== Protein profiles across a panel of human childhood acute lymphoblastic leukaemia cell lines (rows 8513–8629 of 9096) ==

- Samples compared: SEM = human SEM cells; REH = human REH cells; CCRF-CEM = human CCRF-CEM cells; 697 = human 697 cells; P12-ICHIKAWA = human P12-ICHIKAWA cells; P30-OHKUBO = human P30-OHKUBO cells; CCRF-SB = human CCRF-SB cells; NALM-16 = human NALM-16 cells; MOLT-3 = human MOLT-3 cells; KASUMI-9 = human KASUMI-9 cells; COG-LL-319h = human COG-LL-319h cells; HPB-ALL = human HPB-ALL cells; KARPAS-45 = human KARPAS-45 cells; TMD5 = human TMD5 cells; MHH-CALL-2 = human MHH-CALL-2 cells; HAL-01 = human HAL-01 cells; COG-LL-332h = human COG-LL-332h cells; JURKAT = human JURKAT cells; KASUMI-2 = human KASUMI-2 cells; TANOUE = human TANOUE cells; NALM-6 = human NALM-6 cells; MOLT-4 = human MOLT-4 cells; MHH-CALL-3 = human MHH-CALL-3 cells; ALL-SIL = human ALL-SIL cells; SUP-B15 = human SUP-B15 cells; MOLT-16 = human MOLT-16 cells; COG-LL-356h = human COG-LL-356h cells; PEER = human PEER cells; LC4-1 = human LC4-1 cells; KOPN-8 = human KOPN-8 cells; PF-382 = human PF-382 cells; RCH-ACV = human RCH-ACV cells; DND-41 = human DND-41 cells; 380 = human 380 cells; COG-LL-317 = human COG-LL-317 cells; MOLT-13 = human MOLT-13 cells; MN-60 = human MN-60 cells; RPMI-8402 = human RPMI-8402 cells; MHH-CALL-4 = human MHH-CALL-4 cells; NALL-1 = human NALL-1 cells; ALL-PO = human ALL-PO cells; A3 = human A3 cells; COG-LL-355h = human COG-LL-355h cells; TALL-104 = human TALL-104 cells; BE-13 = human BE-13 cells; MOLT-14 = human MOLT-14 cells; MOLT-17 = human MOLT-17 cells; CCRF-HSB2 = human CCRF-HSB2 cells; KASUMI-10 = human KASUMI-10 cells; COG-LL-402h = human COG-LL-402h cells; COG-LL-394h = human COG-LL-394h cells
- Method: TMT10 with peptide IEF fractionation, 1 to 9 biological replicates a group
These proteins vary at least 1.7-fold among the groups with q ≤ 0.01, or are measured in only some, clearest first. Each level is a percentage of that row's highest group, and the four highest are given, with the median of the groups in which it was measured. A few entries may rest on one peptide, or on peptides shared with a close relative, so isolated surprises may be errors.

Ribosomal RNA processing protein 36 homolog (RRP36) [Q96EU6]: A3 (100), JURKAT (99), NALM-6 (84), TANOUE (83), median of 51 (62); Tyrosine-protein kinase FRK (FRK) [P42685]: CCRF-SB (100), MN-60 (100), COG-LL-394h (97), TMD5 (95), median of 44 (69); HMG box-containing protein 1 (HBP1) [O60381]: MHH-CALL-4 (100), COG-LL-355h (87), TMD5 (81), COG-LL-319h (78), median of 51 (54); HAUS augmin-like complex subunit 7 (HAUS7) [Q99871]: PEER (100), A3 (95), HPB-ALL (91), BE-13 (89), median of 51 (77); Large ribosomal subunit protein uL10m (MRPL10) [Q7Z7H8]: MN-60 (100), ALL-PO (92), 697 (88), MHH-CALL-4 (81), median of 51 (64); transportin 3 (TNPO3) [ENSP00000418267.1]: JURKAT (100), P12-ICHIKAWA (79), MOLT-16 (78), CCRF-CEM (74), median of 43 (45); ATP synthase F(0) complex subunit e, mitochondrial (ATP5ME) [P56385]: MN-60 (100), COG-LL-355h (99), CCRF-SB (98), MOLT-13 (95), median of 51 (81); Zinc finger protein 143 (ZNF143) [P52747]: COG-LL-319h (100), 380 (89), COG-LL-402h (87), MHH-CALL-3 (87), median of 51 (74); Talin rod domain-containing protein 1 (TLNRD1) [Q9H1K6]: TALL-104 (100), COG-LL-394h (81), CCRF-HSB2 (80), COG-LL-355h (77), median of 51 (55); Methionyl-tRNA formyltransferase, mitochondrial (MTFMT) [Q96DP5]: TALL-104 (100), MHH-CALL-2 (91), ALL-PO (87), MHH-CALL-4 (86), median of 51 (69); PDS5 cohesin associated factor B (PDS5B) [ENSP00000407005.1]: COG-LL-394h (100), COG-LL-355h (80), COG-LL-402h (80), 380 (80), median of 51 (64); Muellerian-inhibiting factor (AMH) [P03971]: COG-LL-402h (100), COG-LL-355h (89), MN-60 (77), KASUMI-2 (58), median of 9 (36); Serine/arginine-rich splicing factor 6 (SRSF6) [Q13247]: TANOUE (100), COG-LL-319h (92), JURKAT (90), COG-LL-317 (89), median of 51 (82); Myc-associated zinc finger protein (MAZ) [P56270]: CCRF-HSB2 (100), MOLT-14 (65), MOLT-17 (65), RCH-ACV (65), median of 51 (47); Forkhead box protein J3 (FOXJ3) [Q9UPW0]: RPMI-8402 (100), NALL-1 (87), P12-ICHIKAWA (86), NALM-6 (86), median of 51 (69); motile sperm domain containing 3 (MOSPD3) [ENSP00000417276.1]: MOLT-14 (100), PEER (100), COG-LL-317 (93), MOLT-13 (91), median of 49 (59); Glucose-fructose oxidoreductase domain-containing protein 2 (GFOD2) [Q3B7J2]: MOLT-14 (100), PF-382 (97), BE-13 (92), MOLT-13 (92), median of 51 (70); Katanin p60 ATPase-containing subunit A-like 2 (KATNAL2) [Q8IYT4]: PEER (100), COG-LL-356h (98), KASUMI-10 (95), BE-13 (93), median of 51 (75); Centrosomal protein of 85 kDa (CEP85) [Q6P2H3]: HPB-ALL (100), JURKAT (99), MOLT-16 (95), A3 (92), median of 51 (77); Zinc finger protein PLAGL1 (PLAGL1) [Q9UM63]: MOLT-17 (100), CCRF-HSB2 (86), P30-OHKUBO (64), NALM-16 (44), median of 16 (37); Signal recognition particle 19 kDa protein (SRP19) [P09132]: A3 (100), DND-41 (98), TALL-104 (88), CCRF-SB (87), median of 51 (75); cytochrome c oxidase assembly factor heme A:farnesyltransferase COX10 (COX10) [ENSP00000462512.1]: CCRF-SB (100), MOLT-17 (89), P12-ICHIKAWA (89), TANOUE (87), median of 48 (66); Zinc finger protein 337 (ZNF337) [Q9Y3M9]: DND-41 (100), REH (94), MOLT-3 (94), COG-LL-332h (94), median of 51 (60).
Large ribosomal subunit protein uL1m (MRPL1) [Q9BYD6]: MN-60 (100), BE-13 (98), TANOUE (98), PEER (97), median of 51 (75); Nuclear protein MDM1 (MDM1) [Q8TC05]: COG-LL-402h (100), 380 (100), P30-OHKUBO (97), MOLT-3 (94), median of 51 (74); Dystrophin (DMD) [P11532]: KASUMI-2 (100), MN-60 (50), PEER (49), NALL-1 (48), median of 23 (39); Zinc finger protein 616 (ZNF616) [Q08AN1]: REH (100), 697 (97), ALL-PO (93), MHH-CALL-4 (92), median of 51 (75); Claspin (CLSPN) [Q9HAW4]: JURKAT (100), HPB-ALL (97), MOLT-17 (93), MOLT-16 (93), median of 51 (70); Ribonuclease P protein subunit p29 (POP4) [O95707]: 697 (100), MN-60 (100), TMD5 (91), MOLT-17 (87), median of 51 (73); Endosomal/lysosomal proton channel TMEM175 (TMEM175) [Q9BSA9]: KASUMI-10 (100), COG-LL-394h (96), TALL-104 (71), TMD5 (69), median of 51 (43); Exonuclease V (EXO5) [Q9H790]: JURKAT (100), DND-41 (91), COG-LL-394h (89), RPMI-8402 (83), median of 51 (55); EP300 interacting inhibitor of differentiation 1 (EID1) [ENSP00000453886.1]: CCRF-CEM (100), COG-LL-402h (87), KASUMI-9 (86), A3 (80), median of 51 (60); MAPK-interacting and spindle-stabilizing protein-like (MAPK1IP1L) [Q8NDC0]: NALM-16 (100), COG-LL-402h (53), CCRF-HSB2 (51), MHH-CALL-2 (51), median of 48 (41); Solute carrier family 25 member 44 (SLC25A44) [Q96H78]: CCRF-SB (100), COG-LL-356h (96), P12-ICHIKAWA (96), MN-60 (95), median of 50 (64); Prolyl hydroxylase EGLN2 (EGLN2) [Q96KS0]: JURKAT (100), A3 (95), REH (70), RCH-ACV (69), median of 44 (46); Pleckstrin homology domain-containing family A member 3 (PLEKHA3) [Q9HB20]: COG-LL-355h (100), ALL-PO (97), CCRF-CEM (97), SEM (94), median of 51 (72); mitochondrial ribosomal protein S33 (MRPS33) [ENSP00000420709.1]: A3 (100), CCRF-SB (91), 697 (90), COG-LL-356h (89), median of 51 (72); Germ cell-less protein-like 1 (GMCL1) [Q96IK5]: COG-LL-394h (100), MHH-CALL-3 (90), SUP-B15 (88), KASUMI-9 (88), median of 51 (72); Torsin-2A (TOR2A) [Q5JU69]: KASUMI-10 (100), TALL-104 (96), MHH-CALL-3 (81), DND-41 (80), median of 51 (65); Poly(A) polymerase alpha (PAPOLA) [P51003]: P12-ICHIKAWA (100), NALM-16 (99), BE-13 (98), MHH-CALL-4 (98), median of 51 (82); Guanine nucleotide-binding protein G(olf) subunit alpha (GNAL) [P38405]: COG-LL-402h (100), P12-ICHIKAWA (81), KASUMI-2 (81), LC4-1 (78), median of 46 (55); Proteasome assembly chaperone 2 (PSMG2) [Q969U7]: KARPAS-45 (100), MHH-CALL-2 (89), BE-13 (88), A3 (87), median of 51 (66); Choline kinase alpha (CHKA) [P35790]: TANOUE (100), PEER (91), SEM (86), JURKAT (79), median of 51 (60); citrate synthase (CS) [ENSP00000440543.2]: MN-60 (100), ALL-PO (85), TANOUE (84), TALL-104 (83), median of 51 (66); Rab-like protein 6 (RABL6) [Q3YEC7]: MHH-CALL-3 (100), P30-OHKUBO (69), ALL-SIL (67), COG-LL-355h (64), median of 51 (52); ATPase copper transporting alpha (ATP7A) [ENSP00000343026.5]: KARPAS-45 (100), KASUMI-10 (96), BE-13 (79), CCRF-SB (77), median of 51 (57).
YTH domain-containing family protein 2 (YTHDF2) [Q9Y5A9]: HPB-ALL (100), JURKAT (95), ALL-PO (94), 697 (92), median of 51 (80); NADH dehydrogenase [ubiquinone] iron-sulfur protein 5 (NDUFS5) [O43920]: MOLT-14 (100), MN-60 (98), MHH-CALL-4 (96), CCRF-HSB2 (93), median of 51 (70); Striatin-3 (STRN3) [Q13033]: BE-13 (100), NALM-16 (99), RCH-ACV (94), NALL-1 (90), median of 51 (68); tRNA (adenine(37)-N6)-methyltransferase (TRMO) [Q9BU70]: MN-60 (100), TALL-104 (76), CCRF-CEM (74), SEM (73), median of 51 (59); TSC22 domain family protein 2 (TSC22D2) [O75157]: HPB-ALL (100), KASUMI-2 (87), TANOUE (81), CCRF-SB (81), median of 51 (66); Probable RNA-binding protein 18 (RBM18) [Q96H35]: MHH-CALL-3 (100), KARPAS-45 (100), JURKAT (97), COG-LL-332h (96), median of 51 (75); HAUS augmin-like complex subunit 3 (HAUS3) [Q68CZ6]: RPMI-8402 (100), ALL-SIL (97), KOPN-8 (97), COG-LL-317 (97), median of 51 (79); TCF3 fusion partner (TFPT) [P0C1Z6]: A3 (100), HPB-ALL (99), MOLT-16 (91), MHH-CALL-2 (88), median of 51 (76); 2-oxoglutarate and iron-dependent oxygenase domain-containing protein 3 (OGFOD3) [Q6PK18]: ALL-PO (100), SUP-B15 (98), COG-LL-332h (96), KASUMI-10 (94), median of 51 (78); Aryl hydrocarbon receptor nuclear translocator 2 (ARNT2) [Q9HBZ2]: MOLT-14 (100), RCH-ACV (97), P30-OHKUBO (94), 697 (69), median of 21 (38); Histone H4 (H4C1) [P62805]: DND-41 (100), 380 (99), COG-LL-355h (98), HPB-ALL (91), median of 51 (76); Zinc finger and BTB domain-containing protein 5 (ZBTB5) [O15062]: COG-LL-355h (100), NALM-16 (91), REH (89), RCH-ACV (86), median of 51 (71); Translocon-associated protein subunit delta (SSR4) [P51571]: TANOUE (100), KASUMI-10 (98), BE-13 (88), PEER (86), median of 51 (70); Palmitoyltransferase ZDHHC4 (ZDHHC4) [Q9NPG8]: 380 (100), DND-41 (99), MOLT-13 (99), BE-13 (96), median of 51 (71); Dimethyladenosine transferase (DIMT1) [Q9UNQ2]: ALL-PO (100), JURKAT (98), 697 (97), NALL-1 (93), median of 51 (78); ribosomal protein L18a (RPL18A) [ENSP00000471584.1]: MN-60 (100), 697 (95), CCRF-SB (85), COG-LL-356h (84), median of 51 (69); scribble planar cell polarity protein (SCRIB) [ENSP00000500991.1]: 697 (100), SUP-B15 (100), LC4-1 (100), RCH-ACV (96), median of 51 (67); Erbin (ERBIN) [Q96RT1]: DND-41 (100), COG-LL-319h (84), KARPAS-45 (81), COG-LL-394h (81), median of 30 (56); Histone-lysine N-methyltransferase KMT5B (KMT5B) [Q4FZB7]: DND-41 (100), MHH-CALL-4 (99), COG-LL-402h (99), P30-OHKUBO (98), median of 51 (81); Mitochondrial assembly of ribosomal large subunit protein 1 (MALSU1) [Q96EH3]: TANOUE (100), 697 (97), A3 (83), PEER (82), median of 51 (60); solute carrier family 30 member 6 (SLC30A6) [ENSP00000384041.1]: TALL-104 (100), COG-LL-394h (96), MOLT-13 (95), KASUMI-10 (89), median of 51 (74); H/ACA ribonucleoprotein complex subunit 3 (NOP10) [Q9NPE3]: ALL-PO (100), MN-60 (91), NALL-1 (91), TMD5 (84), median of 51 (67); Proton-transporting V-type ATPase complex assembly regulator TMEM9 (TMEM9) [Q9P0T7]: 697 (100), ALL-PO (95), COG-LL-402h (94), P12-ICHIKAWA (86), median of 51 (66).
Zinc finger Ran-binding domain-containing protein 2 (ZRANB2) [O95218]: ALL-PO (100), REH (98), CCRF-HSB2 (90), MOLT-14 (83), median of 51 (69); NADH dehydrogenase [ubiquinone] 1 beta subcomplex subunit 11, mitochondrial (NDUFB11) [Q9NX14]: COG-LL-355h (100), MOLT-14 (99), KASUMI-10 (97), TANOUE (95), median of 51 (77); Metastasis-associated protein MTA3 (MTA3) [Q9BTC8]: MOLT-3 (100), COG-LL-394h (88), DND-41 (79), PF-382 (69), median of 32 (41); Proteasome activator complex subunit 3 (PSME3) [P61289]: MOLT-4 (100), TANOUE (94), A3 (88), JURKAT (85), median of 51 (69); Ubiquitin carboxyl-terminal hydrolase 37 (USP37) [Q86T82]: REH (100), NALM-6 (95), JURKAT (91), MOLT-17 (90), median of 51 (75); Vitamin K-dependent gamma-carboxylase (GGCX) [P38435]: KASUMI-10 (100), SEM (93), SUP-B15 (92), ALL-PO (91), median of 51 (57); Vacuolar fusion protein MON1 homolog A (MON1A) [Q86VX9]: A3 (100), TALL-104 (94), PEER (88), MN-60 (87), median of 51 (71); Mitogen-activated protein kinase 9 (MAPK9) [P45984]: COG-LL-394h (100), CCRF-HSB2 (87), COG-LL-355h (86), COG-LL-319h (84), median of 51 (64); Large ribosomal subunit protein mL48 (MRPL48) [Q96GC5]: MN-60 (100), MOLT-13 (95), TANOUE (91), ALL-PO (87), median of 49 (64); Kelch-like protein 24 (KLHL24) [Q6TFL4]: COG-LL-402h (100), RPMI-8402 (92), MN-60 (79), KASUMI-10 (75), median of 51 (53); interferon induced transmembrane protein 3 (IFITM3) [ENSP00000432108.1]: SUP-B15 (100), RCH-ACV (95), COG-LL-356h (92), COG-LL-402h (83), median of 46 (54); Serine/threonine-protein phosphatase 6 catalytic subunit (PPP6C) [O00743]: TALL-104 (100), COG-LL-394h (83), MOLT-13 (78), 380 (78), median of 51 (67); R3H domain containing 2 (R3HDM2) [ENSP00000385839.1]: ALL-PO (100), SEM (68), A3 (66), SUP-B15 (63), median of 51 (48); Aldo-keto reductase family 1 member D1 (AKR1D1) [P51857]: COG-LL-319h (100), MN-60 (99), COG-LL-355h (95), COG-LL-394h (93), median of 38 (52); Phospholipase A and acyltransferase 4 (PLAAT4) [Q9UL19]: P12-ICHIKAWA (100), DND-41 (74), PF-382 (74), MOLT-3 (58), median of 22 (42); Acyl-coenzyme A thioesterase 13 (ACOT13) [Q9NPJ3]: ALL-PO (100), KARPAS-45 (98), PEER (95), COG-LL-394h (95), median of 51 (70); Protein phosphatase 1 regulatory subunit 3B (PPP1R3B) [Q86XI6]: MN-60 (100), KASUMI-10 (94), MOLT-17 (88), MOLT-3 (79), median of 30 (50); MMS19 nucleotide excision repair protein homolog (MMS19) [Q96T76]: PEER (100), BE-13 (88), NALM-6 (82), MOLT-16 (76), median of 51 (59); Lipoyl amidotransferase LIPT1, mitochondrial (LIPT1) [Q9Y234]: KASUMI-2 (100), COG-LL-355h (88), COG-LL-402h (82), NALM-6 (74), median of 51 (55); Armadillo-like helical domain-containing protein 3 (ARMH3) [Q5T2E6]: CCRF-SB (100), PEER (99), COG-LL-356h (94), NALM-16 (93), median of 51 (78); Huntingtin-interacting protein K (HYPK) [Q9NX55]: TANOUE (100), MOLT-4 (90), NALM-6 (88), MN-60 (86), median of 51 (74); COX assembly mitochondrial protein 2 homolog (CMC2) [Q9NRP2]: MOLT-3 (100), CCRF-HSB2 (99), KARPAS-45 (96), PF-382 (95), median of 51 (74); Small ribosomal subunit protein bS1m (MRPS28) [Q9Y2Q9]: 697 (100), A3 (84), KASUMI-10 (83), TANOUE (83), median of 51 (70).
centrosomal protein 170 (CEP170) [ENSP00000338161.4]: 697 (100), KASUMI-9 (91), SUP-B15 (91), COG-LL-319h (87), median of 43 (59); Nucleolar transcription factor 1 (UBTF) [P17480]: ALL-PO (100), COG-LL-319h (99), KASUMI-9 (95), NALL-1 (93), median of 51 (81); Protein fem-1 homolog B (FEM1B) [Q9UK73]: 697 (100), NALM-6 (84), MHH-CALL-3 (78), KASUMI-2 (76), median of 51 (59); Deoxyhypusine hydroxylase (DOHH) [Q9BU89]: A3 (100), JURKAT (97), COG-LL-317 (80), COG-LL-332h (76), median of 51 (57); Transcription initiation factor TFIID subunit 13 (TAF13) [Q15543]: DND-41 (100), RPMI-8402 (97), COG-LL-355h (91), MHH-CALL-4 (91), median of 51 (76); Zinc finger protein 564 (ZNF564) [Q8TBZ8]: MOLT-13 (100), COG-LL-394h (100), MHH-CALL-4 (88), COG-LL-355h (81), median of 51 (53); Putative ribosome-binding factor A, mitochondrial (RBFA) [Q8N0V3]: 697 (100), LC4-1 (100), TMD5 (100), NALL-1 (94), median of 51 (79); UPF0669 protein C6orf120 (C6orf120) [Q7Z4R8]: BE-13 (100), CCRF-SB (97), PEER (94), COG-LL-356h (89), median of 51 (64); Cell cycle checkpoint control protein RAD9A (RAD9A) [Q99638]: 380 (100), COG-LL-394h (91), COG-LL-355h (91), PEER (89), median of 51 (67); solute carrier family 25 member 36 (SLC25A36) [ENSP00000391521.2]: COG-LL-355h (100), A3 (99), MOLT-13 (97), COG-LL-394h (92), median of 51 (72); Dual specificity phosphatase 28 (DUSP28) [Q4G0W2]: COG-LL-394h (100), TALL-104 (78), COG-LL-355h (77), SEM (74), median of 49 (44); Pygopus homolog 2 (PYGO2) [Q9BRQ0]: RPMI-8402 (100), ALL-PO (95), TMD5 (87), ALL-SIL (86), median of 51 (69); Nuclear envelope pore membrane protein POM 121C (POM121C) [A8CG34]: SEM (100), TANOUE (96), TALL-104 (92), MN-60 (87), median of 51 (74); Jerky protein homolog (JRK) [O75564]: SUP-B15 (100), ALL-SIL (97), MOLT-3 (95), 697 (92), median of 51 (68); round spermatid basic protein 1 (RSBN1) [ENSP00000480408.1]: MHH-CALL-4 (100), REH (96), DND-41 (91), P12-ICHIKAWA (90), median of 51 (72); T-complex protein 1 subunit epsilon (CCT5) [P48643]: TANOUE (100), JURKAT (100), A3 (96), MOLT-4 (89), median of 51 (76); Transcription factor E2F4 (E2F4) [Q16254]: CCRF-SB (100), COG-LL-356h (96), JURKAT (89), MOLT-16 (88), median of 51 (69); Spermatogenesis-associated protein 24 (SPATA24) [Q86W54]: TANOUE (100), KASUMI-9 (91), MOLT-16 (91), COG-LL-356h (90), median of 50 (67); Actin-related protein T1 (ACTRT1) [Q8TDG2]: COG-LL-356h (100), COG-LL-402h (98), MHH-CALL-4 (79), COG-LL-394h (77), median of 35 (59); Cleavage stimulation factor subunit 2 (CSTF2) [P33240]: A3 (100), ALL-PO (100), COG-LL-394h (97), MHH-CALL-2 (94), median of 51 (84); Histone deacetylase complex subunit SAP30 (SAP30) [O75446]: ALL-SIL (100), PEER (94), COG-LL-319h (94), KASUMI-9 (93), median of 51 (83); Putative lipid scramblase CLPTM1 (CLPTM1) [O96005]: MOLT-17 (100), COG-LL-332h (97), PEER (95), A3 (94), median of 51 (70); Apoptosis-associated speck-like protein containing a CARD (PYCARD) [Q9ULZ3]: KASUMI-10 (100), COG-LL-356h (73), COG-LL-332h (71), 380 (67), median of 51 (55).
family with sequence similarity 210 member A (FAM210A) [ENSP00000465396.1]: MHH-CALL-2 (100), MN-60 (78), ALL-SIL (78), COG-LL-356h (74), median of 51 (57); Cyclic AMP-responsive element-binding protein 1 (CREB1) [P16220]: TMD5 (100), COG-LL-319h (98), COG-LL-402h (97), CCRF-HSB2 (95), median of 51 (78).